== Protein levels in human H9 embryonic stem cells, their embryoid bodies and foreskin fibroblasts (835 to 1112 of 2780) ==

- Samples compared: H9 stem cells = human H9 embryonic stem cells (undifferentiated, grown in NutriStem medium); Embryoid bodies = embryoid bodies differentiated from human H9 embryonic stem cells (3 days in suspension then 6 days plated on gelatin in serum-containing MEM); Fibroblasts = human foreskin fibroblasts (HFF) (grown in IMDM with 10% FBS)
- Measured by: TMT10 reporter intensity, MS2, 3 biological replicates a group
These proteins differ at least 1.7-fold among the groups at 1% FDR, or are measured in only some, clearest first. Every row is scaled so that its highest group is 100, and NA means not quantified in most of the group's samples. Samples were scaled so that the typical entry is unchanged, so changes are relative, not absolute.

gene	H9 stem cells	Embryoid bodies	Fibroblasts
RPRD1A	84	100	39
DECR2	40	46	100
FKBP10	41	45	100
PDCD4	41	100	48
ILK	40	49	100
HPCAL1/HPCA	37	90	100
PAM	40	52	100
ANXA11	41	47	100
TEAD4	100	81	37
SRR	38	80	100
NLRP2	100	58	40
PEAK1	42	41	100
PRKAR1A	43	40	100
ZSCAN10	100	42	41
PDK3	100	100	38
H3-3A/H3-5	77	100	40
SLC2A1	43	100	41
CDC123	100	40	48
FKBP14	41	37	100
DPYSL5	50	100	41
PMM1	50	35	100
GINS3	100	83	41
IGF2BP3	91	100	41
HPDL	100	50	37
TACC3	100	55	40
LRP2	41	100	44
DLK1	35	100	44
HAPLN3	78	100	41
HEG1	34	55	100
SERINC1	38	36	100
MEAK7	41	54	100
KLHL7	100	63	39
PRTG	41	100	45
AHR	35	100	83
CD320	52	37	100
UBL3	21	26	100
IRAK4	36	40	100
WASHC3	40	47	100
L1RE1	100	48	41
SINHCAF	97	100	41
CMTM3	34	41	100
VPS52	41	45	100
ARPC5	39	45	100
PHYHIPL	37	100	38
MASP1	34	35	100
BTBD1	30	46	100
LAMP1	43	40	100
CASP8	49	34	100
SMOC1	38	100	45
SLC25A20	41	55	100
GYG2	94	100	35
TRIOBP	41	49	100
SCUBE1	38	100	43
CGN	99	100	42
NNT	41	72	100
STK26	95	100	42
PM20D2	57	100	39
MGARP	35	95	100
IDH3G	39	44	100
H1-5	72	100	40
LRRN1	100	74	40
MBTD1	98	100	36
CHEK1	100	61	41
SCARF2	38	42	100
THY1	50	34	100
SDK2	41	100	59
SLC38A5	100	33	53
KIF5C	88	100	41
FBLN1	41	100	80
BICC1	44	40	100
TPM1	34	37	100
LIPT2	73	100	25
FANCI	100	85	42
ADK	38	53	100
SDSL	39	61	100
SQLE	100	53	41
RAP1B/RAP1BL	42	48	100
HEXA	41	58	100
RAB31	42	91	100
GREB1L	41	100	59
LRP1	42	49	100
ITGB3	25	33	100
PGAP1	55	100	40
SQSTM1	60	40	100
NUCB2	42	50	100
POGLUT3	41	55	100
ADGRE5	39	43	100
RCOR2	96	100	42
STAM2	42	46	100
PHLDB2	47	39	100
FHIP1A	100	54	30
NHERF1	100	90	42
ARPC3	42	44	100
AP1M2	100	60	41
ESPN	100	57	34
TRMT10A	63	100	39
ASL	42	51	100
FLT1	100	42	45
SHTN1	67	100	42
FAM20B	38	46	100
SLC25A29	100	66	35
UTRN	41	64	100
SLFN11	37	44	100
GLS	51	42	100
RAB22A	33	44	100
SNX29	42	51	100
PEX12	32	49	100
YIF1A	41	43	100
HMGA2	41	100	38
TSPAN3	39	37	100
HABP4	42	66	100
IDH1	100	64	42
RIF1	100	69	42
FCHO2	42	62	100
MSH2	100	84	42
WNT5B	41	56	100
HOMER3	42	56	100
TBC1D8B	34	36	100
CENPH	100	83	42
DST	43	47	100
ZYX	46	43	100
HTATIP2	100	42	75
FRZB	47	100	39
SLC16A2	48	39	100
FLII	48	43	100
CKB	63	100	42
TK2	30	34	100
SEC31A	43	44	100
EPHA1	100	48	43
HM13	43	43	100
RCC2	100	79	42
PRKCH	49	37	100
CASP1/CARD16	35	51	100
COPS7A	49	43	100
EEF1A2	70	100	38
ARHGAP24	37	49	100
ANGPT1	45	37	100
SP110	58	32	100
STK17A	27	31	100
MAP2K3	43	50	100
PDLIM7	42	57	100
RIDA	89	100	43
FOSB	30	34	100
DUSP3	42	72	100
MYL6	42	54	100
TPM4	42	57	100
SEL1L	43	51	100
MYO5A	43	52	100
PARD6B	93	100	39
CCN2	41	49	100
BEND3	100	75	42
THSD4	41	47	100
POU2F1	84	100	43
HDLBP	48	43	100
SYNE3	24	30	100
NCOA4	63	43	100
RASA3	44	44	100
GLT8D2	42	41	100
COTL1	43	80	100
OIP5	100	69	41
STIM1	39	45	100
SCRN3	39	70	100
PXN	44	44	100
TMOD2	38	53	100
TRPV2	37	41	100
ARMC9	44	44	100
IDO1	100	40	66
ZNF280C	78	100	43
RNF170	25	52	100
RASSF1	35	40	100
DPP8	39	57	100
CDCA7L	100	46	43
TMEFF1	69	100	43
RAB7A	43	48	100
CD81	44	43	100
H1-4	68	100	37
IGF1R	53	100	43
COPG1	52	43	100
COL4A6	40	70	100
REEP5	47	44	100
TAGLN	42	97	100
FAM124A	100	44	41
CPS1	50	100	43
MFSD12	40	44	100
HPGD	29	100	35
LRRC8E	37	31	100
ABCB6	100	74	41
VAMP7	36	46	100
PRKACA	43	59	100
TIMP1	42	39	100
CYP51A1	100	50	44
NANOG/NANOGP1/NANOGP8	100	38	34
GBP2	24	33	100
GOLGA4	44	45	100
PYCARD	97	40	100
COL16A1	41	71	100
THYN1	98	100	44
PYGM	100	93	44
HOOK1	100	71	43
PALD1	100	72	41
TRNP1	32	32	100
CRYBG1	79	43	100
PPM1H	68	100	43
CDC6	100	51	38
CHST3	37	43	100
POLD3	96	100	44
GPM6B	100	79	39
CALB2	44	43	100
ZNF195	100	81	40
CDH2	44	100	88
H4C1	76	100	42
MSN	45	44	100
ITPR3	48	44	100
E2F5	95	100	41
GOLGA1	38	45	100
ME1	57	43	100
CALD1	43	88	100
SKA3	100	69	43
TCEAL2	100	86	42
HLA-B	34	34	100
L1CAM	44	53	100
SYNPO	39	82	100
LAMB1	43	100	72
PITRM1	40	45	100
PUS3	100	72	42
SLC67A1	41	49	100
RNASEL	37	36	100
DNMBP	44	54	100
NEMP1	37	52	100
MYEF2	74	100	44
TPM1	44	91	100
POMP	100	45	45
STS	30	49	100
DENND3	38	49	100
FAM83G	53	43	100
DDAH2	50	100	44
CALCOCO1	44	54	100
NMI	46	38	100
MCAM	44	100	74
TUBA4A	93	45	100
TBC1D23	44	44	100
H2AX	72	100	44
ITPK1	100	44	45
IFIT2	40	37	100
HMOX1	50	32	100
FZD6	34	46	100
PLCB4	44	52	100
GPC1	44	50	100
PHF6	68	100	43
GGH	43	100	61
CDH13	44	100	86
ZNF483	100	55	39
C1orf198	44	61	100
PRSS12	34	44	100
GSTM3	44	85	100
TXN	46	42	100
NDUFAF7	100	77	44
RAB5C	48	45	100
SOX21	66	100	39
GUSB	71	100	44
CCPG1	41	52	100
PPIB	48	45	100
RSU1	45	47	100
ZNF33A	36	46	100
CUZD1	100	35	45
MAD2L1	99	100	45
BRCA2	55	43	100
ROR1	100	59	44
ANTXR1	45	45	100
ACOX1	54	45	100
TFRC	44	55	100
TSPAN4	50	42	100
C2CD4C	100	98	44
TOR1AIP2	47	44	100
FNBP1L	100	84	44
CYP1B1	37	100	57
S100A3	33	63	100
JARID2	100	50	45